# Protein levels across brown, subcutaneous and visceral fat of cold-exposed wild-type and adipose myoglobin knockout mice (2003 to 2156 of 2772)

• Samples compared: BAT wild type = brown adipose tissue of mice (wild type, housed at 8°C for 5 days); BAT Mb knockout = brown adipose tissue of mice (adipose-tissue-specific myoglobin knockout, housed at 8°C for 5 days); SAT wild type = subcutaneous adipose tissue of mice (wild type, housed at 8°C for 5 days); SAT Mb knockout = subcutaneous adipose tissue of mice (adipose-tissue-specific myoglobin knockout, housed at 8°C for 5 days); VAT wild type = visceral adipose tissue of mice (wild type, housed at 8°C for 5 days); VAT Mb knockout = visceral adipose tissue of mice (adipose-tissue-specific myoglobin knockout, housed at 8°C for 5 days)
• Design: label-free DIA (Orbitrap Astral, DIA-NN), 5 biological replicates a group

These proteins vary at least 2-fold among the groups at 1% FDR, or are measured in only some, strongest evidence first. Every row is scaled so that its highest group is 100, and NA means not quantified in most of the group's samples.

gene	accession	description	BAT wild type	BAT Mb knockout	SAT wild type	SAT Mb knockout	VAT wild type	VAT Mb knockout
Luc7l2	Q7TNC4	Putative RNA-binding protein Luc7-like 2	100	80	41	48	61	64
Cd248	Q91V98	Endosialin	46	35	83	100	95	81
Ptgfrn	Q9WV91	Prostaglandin F2 receptor negative regulator	37	32	53	71	81	100
Arl6ip5	Q8R5J9	PRA1 family protein 3	52	45	84	76	86	100
Wdr55	Q9CX97	WD repeat-containing protein 55	84	100	40	42	54	48
Stxbp2	Q64324	Syntaxin-binding protein 2	46	47	61	62	100	100
Me1	P06801	NADP-dependent malic enzyme	35	42	92	100	87	75
Vkorc1l1	Q6TEK5	Vitamin K epoxide reductase complex subunit 1-like protein 1	29	32	81	64	53	100
Mtss1	Q8R1S4	Protein MTSS 1	100	84	49	51	50	42
Ubap2	Q91VX2	Ubiquitin-associated protein 2	90	100	40	41	61	46
Atl3	Q91YH5	Atlastin-3	42	45	91	100	89	76
Eif4a2	P10630	Eukaryotic initiation factor 4A-II	78	100	41	50	53	49
Kank1	E9Q238	KN motif and ankyrin repeat domains 1	53	49	100	99	84	90
Rrp7a	Q9D1C9	Ribosomal RNA-processing protein 7 homolog A	83	100	27	49	43	68
Rbm8a	Q9CWZ3	RNA-binding protein 8A	100	91	39	45	45	46
Rpl7	P14148	Large ribosomal subunit protein uL30	100	100	46	48	48	62
Cdk6	Q64261	Cyclin-dependent kinase 6	95	100	35	35	79	76
Acsl1	P41216	Long-chain-fatty-acid--CoA ligase 1	100	88	68	63	43	49
Vps35l	Q8BWQ6	VPS35 endosomal protein-sorting factor-like	49	52	91	91	92	100
Stard5	Q9EPQ7	StAR-related lipid transfer protein 5	80	100	34	39	46	41
Mthfd1l	Q3V3R1	Monofunctional C1-tetrahydrofolate synthase, mitochondrial	38	44	79	80	100	87
Txndc5	Q91W90	Thioredoxin domain-containing protein 5	44	50	97	100	97	87
Smndc1	Q8BGT7	Survival of motor neuron-related-splicing factor 30	96	99	37	37	100	69
Wfs1	P56695	Wolframin	94	100	32	38	72	69
Itgav	P43406	Integrin alpha-V	50	46	79	89	96	100
Nit1	Q8VDK1	Deaminated glutathione amidase	100	91	55	56	42	44
Septin5	Q9Z2Q6	Septin-5	47	50	100	92	80	95
Mblac1	Q8BWY4	Metallo-beta-lactamase domain-containing protein 1	73	100	48	37	45	29
Dnajc21	E9Q8D0	DnaJ homolog subfamily C member 21	100	94	36	40	44	32
Cd9	P40240	CD9 antigen	35	28	100	92	59	92
Reck	Q9Z0J1	Reversion-inducing cysteine-rich protein with Kazal motifs	59	44	97	100	85	85
Tcn2	O88968	Transcobalamin-2	54	46	95	100	89	85
S100a9	P31725	Protein S100-A9	71	100	28	30	29	22
Eno2	P17183	Gamma-enolase	100	51	49	71	23	23
Zdhhc17	Q80TN5	Palmitoyltransferase ZDHHC17	97	100	49	59	45	53
Evl	P70429	Ena/VASP-like protein	26	31	22	39	100	76
Hint3	Q9CPS6	Adenosine 5'-monophosphoramidase HINT3	100	96	62	58	45	44
Nmt1	O70310	Glycylpeptide N-tetradecanoyltransferase 1	100	94	50	60	62	58
Alkbh3	Q8K1E6	Alpha-ketoglutarate-dependent dioxygenase alkB homolog 3	100	98	48	49	47	44
Jak3	Q62137	Tyrosine-protein kinase JAK3	41	53	100	90	75	78
Ddc	O88533	Aromatic-L-amino-acid decarboxylase	100	87	66	58	18	27
Mpp2	Q9WV34	MAGUK p55 subfamily member 2	100	96	76	55	49	49
Gas1	Q01721	Growth arrest-specific protein 1	66	53	27	32	100	87
Stau2	Q8CJ67	Double-stranded RNA-binding protein Staufen homolog 2	90	100	45	47	49	46
Selenbp1	P17563	Methanethiol oxidase	42	40	100	85	63	59
Gns	Q8BFR4	N-acetylglucosamine-6-sulfatase	95	100	47	47	65	62
Traf7	Q922B6	E3 ubiquitin-protein ligase TRAF7	57	45	87	91	100	88
Chst14	Q80V53	Carbohydrate sulfotransferase 14	49	42	85	77	100	79
Gstk1	Q9DCM2	Glutathione S-transferase kappa 1	100	95	63	47	47	48
Dnaja1	P63037	DnaJ homolog subfamily A member 1	100	96	46	50	41	39
C1s1	Q8CG14	Complement C1s-1 subcomponent	41	45	74	87	100	98
Pikfyve	Q9Z1T6	1-phosphatidylinositol 3-phosphate 5-kinase	50	49	91	100	86	84
Rpl37	Q9D823	Large ribosomal subunit protein eL37	70	100	47	47	33	28
Wipi2	Q80W47	WD repeat domain phosphoinositide-interacting protein 2	100	98	69	61	50	49
Rpia	P47968	Ribose-5-phosphate isomerase	95	100	43	53	58	51
Ankfy1	Q810B6	Rabankyrin-5	46	56	89	95	100	96
Phyh	O35386	Phytanoyl-CoA dioxygenase, peroxisomal	95	100	54	56	37	38
Lhpp	Q9D7I5	Phospholysine phosphohistidine inorganic pyrophosphate phosphatase	44	48	96	87	100	82
Sod3	O09164	Extracellular superoxide dismutase [Cu-Zn]	37	42	90	82	100	84
Emc10	Q3TAS6	ER membrane protein complex subunit 10	79	100	38	46	55	39
Siae	P70665	Sialate O-acetylesterase	84	100	36	38	56	64
Dysf	Q9ESD7	Dysferlin	100	92	65	60	43	44
Banp	Q8VBU8	Protein BANP	100	91	31	42	34	30
Cdc42ep1	Q91W92	Cdc42 effector protein 1	49	55	90	100	80	86
Rpl5	P47962	Large ribosomal subunit protein uL18	99	100	47	46	50	59
Lamtor5	Q9D1L9	Ragulator complex protein LAMTOR5	98	100	31	29	39	31
Atp11a	P98197	Phospholipid-transporting ATPase IH	41	44	78	70	100	83
Rbp7	Q9EPC5	Retinoid-binding protein 7	100	86	27	27	28	24
Ppp2r2a	Q6P1F6	Serine/threonine-protein phosphatase 2A 55 kDa regulatory subunit B alpha isoform	93	100	60	55	64	50
Akt1s1	Q9D1F4	Proline-rich AKT1 substrate 1	81	100	37	40	42	37
Cd74	P04441	H-2 class II histocompatibility antigen gamma chain	31	34	51	51	100	91
Idi1	P58044	Isopentenyl-diphosphate Delta-isomerase 1	90	100	38	55	42	47
Gstt2	Q61133	Glutathione S-transferase theta-2	52	44	100	91	82	72
F13b	Q07968	Coagulation factor XIII B chain	48	43	88	100	96	82
Braf	P28028	Serine/threonine-protein kinase B-raf	49	49	89	100	84	90
Apoc4	Q61268	Apolipoprotein C-IV	100	77	31	23	40	42
Ergic1	Q9DC16	Endoplasmic reticulum-Golgi intermediate compartment protein 1	48	51	97	85	100	98
Tes	P47226	Testin	44	47	70	77	92	100
Gnl1	P36916	Guanine nucleotide-binding protein-like 1	49	55	90	86	94	100
Gabarapl2	P60521	Gamma-aminobutyric acid receptor-associated protein-like 2	100	95	51	51	54	44
Tmem259	Q8CIV2	Membralin	100	85	53	56	43	45
Rpl14	Q9CR57	Large ribosomal subunit protein eL14	100	98	47	45	44	46
Mras	O08989	Ras-related protein M-Ras	50	32	89	84	100	89
Pdp1	Q3UV70	[Pyruvate dehydrogenase [acetyl-transferring]]-phosphatase 1, mitochondrial	57	45	100	88	73	74
Osmr	O70458	Oncostatin-M-specific receptor subunit beta	42	32	52	53	73	100
Kng1	O08677	Kininogen-1	39	86	48	100	49	91
Rbpj	P31266	Recombining binding protein suppressor of hairless	43	41	77	84	100	100
Gimap4	Q99JY3	GTPase IMAP family member 4	90	100	47	50	54	48
Hmgn5	Q9JL35	High mobility group nucleosome-binding domain-containing protein 5	95	100	51	41	59	43
Grap	Q9CX99	GRB2-related adapter protein	37	38	100	64	49	51
Sorl1	O88307	Sortilin-related receptor	100	94	44	58	49	52
Mcpt4	P21812	Mast cell protease 4	26	19	81	100	43	54
Fundc2	Q9D6K8	FUN14 domain-containing protein 2	97	100	43	45	54	46
Rnf14	Q9JI90	E3 ubiquitin-protein ligase RNF14	50	50	100	99	88	94
Rpl35	Q6ZWV7	Large ribosomal subunit protein uL29	100	94	47	43	44	40
Inpp5f	Q8CDA1	Phosphatidylinositide phosphatase SAC2	49	50	100	91	100	92
Gstm4	Q8R5I6	Glutathione S-transferase Mu 4	35	31	47	49	100	79
Ephx2	P34914	Bifunctional epoxide hydrolase 2	93	100	61	49	39	47
Tor3a	Q9ER38	Torsin-3A	47	51	97	100	92	89
Gsta4	P24472	Glutathione S-transferase A4	91	100	62	42	40	33
Ccdc88c	Q6VGS5	Protein Daple	52	43	83	93	91	100
Sub1	P11031	Activated RNA polymerase II transcriptional coactivator p15	100	93	41	51	50	46
Glmn	Q8BZM1	Glomulin	44	43	88	87	81	100
Fggy	A2AJL3	FGGY carbohydrate kinase domain-containing protein	49	46	100	99	93	98
Arfgap3	Q9D8S3	ADP-ribosylation factor GTPase-activating protein 3	53	50	98	100	97	98
Bcl2l1	Q64373	Bcl-2-like protein 1	100	90	47	52	49	47
Loxl1	P97873	Lysyl oxidase homolog 1	37	37	100	95	90	77
Skp1	Q9WTX5	S-phase kinase-associated protein 1	66	100	28	29	48	36
Slc5a6	Q5U4D8	Sodium-dependent multivitamin transporter	75	100	28	28	33	39
Efhd1	Q9D4J1	EF-hand domain-containing protein D1	28	25	100	89	48	41
Tpm4	Q6IRU2	Tropomyosin alpha-4 chain	100	87	36	50	62	50
B2m	P01887	Beta-2-microglobulin	33	36	94	100	89	79
Pmvk	Q9D1G2	Phosphomevalonate kinase	49	49	75	99	92	100
Safb2	Q80YR5	Scaffold attachment factor B2	96	100	53	50	65	60
Snx30	Q8CE50	Sorting nexin-30	42	42	63	84	100	86
Cbl	P22682	E3 ubiquitin-protein ligase CBL	46	47	77	75	100	96
Alad	P10518	Delta-aminolevulinic acid dehydratase	100	99	52	49	40	46
Custos	Q3UY34	Protein CUSTOS	100	96	40	47	50	47
Nxn	P97346	Nucleoredoxin	45	34	51	53	83	100
Tmem128	Q9CZB9	Transmembrane protein 128	100	90	32	41	26	19
Cltc	Q68FD5	Clathrin heavy chain 1	47	49	100	96	72	82
Pigk	Q9CXY9	GPI-anchor transamidase	42	52	100	97	82	79
Col5a2	Q3U962	Collagen alpha-2(V) chain	49	40	96	100	71	91
Cd302	Q9DCG2	CD302 antigen	43	42	100	81	90	87
Psph	Q99LS3	Phosphoserine phosphatase	100	98	47	48	43	49
Brat1	Q8C3R1	Integrator complex assembly factor BRAT1	48	41	90	91	81	100
Ddx51	Q6P9R1	ATP-dependent RNA helicase DDX51	81	100	34	43	27	26
Napepld	Q8BH82	N-acyl-phosphatidylethanolamine-hydrolyzing phospholipase D	47	52	100	91	83	81
Rnh1	Q91VI7	Ribonuclease inhibitor	45	47	85	81	78	100
Grb14	Q9JLM9	Growth factor receptor-bound protein 14	86	100	57	63	29	46
Snx8	Q8CFD4	Sorting nexin-8	36	34	62	59	87	100
Actn1	Q7TPR4	Alpha-actinin-1	55	40	74	91	100	85
Igfbp5	Q07079	Insulin-like growth factor-binding protein 5	45	39	58	58	79	100
Lpar6	Q8BMC0	Lysophosphatidic acid receptor 6	90	100	59	57	50	41
Gna12	P27600	Guanine nucleotide-binding protein subunit alpha-12	49	45	100	76	77	80
Sec11a	Q9R0P6	Signal peptidase complex catalytic subunit SEC11A	48	50	80	88	97	100
Mpp7	Q8BVD5	MAGUK p55 subfamily member 7	100	96	65	62	49	50
Ubqln2	Q9QZM0	Ubiquilin-2	43	43	55	79	100	81
Ptpn14	Q62130	Tyrosine-protein phosphatase non-receptor type 14	43	48	100	98	80	77
Aven	Q9D9K3	Cell death regulator Aven	99	100	37	47	58	45
Zc2hc1a	Q8BJH1	Zinc finger C2HC domain-containing protein 1A	50	42	80	89	100	99
Gnpda2	Q9CRC9	Glucosamine-6-phosphate deaminase 2	49	48	100	97	77	89
Lyz2	P08905	Lysozyme C-2	29	22	22	47	73	100
Cstf2	Q8BIQ5	Cleavage stimulation factor subunit 2	70	100	33	42	48	51
Ferry3	Q91YN0	FERRY endosomal RAB5 effector complex subunit 3	51	47	89	100	79	85
Nudt7	Q99P30	Peroxisomal coenzyme A diphosphatase NUDT7	99	100	49	60	44	53
Pgm5	Q8BZF8	Phosphoglucomutase-like protein 5	40	31	100	82	57	65
Gpnmb	Q99P91	Transmembrane glycoprotein NMB	18	25	15	50	100	73
Ces2c	Q91WG0	Acylcarnitine hydrolase	50	38	82	92	100	95
Tatdn1	Q6P8M1	Deoxyribonuclease TATDN1	89	100	57	65	50	46
Wdsub1	Q9D0I6	WD repeat, SAM and U-box domain-containing protein 1	58	42	84	87	100	88
Inpp4b	Q6P1Y8	Type II inositol 3,4-bisphosphate 4-phosphatase	36	42	100	92	63	59
Tmem68	Q9D850	DGAT1/2-independent enzyme synthesizing storage lipids	94	100	47	55	43	52
Casp9	Q8C3Q9	Caspase-9	52	43	92	97	100	100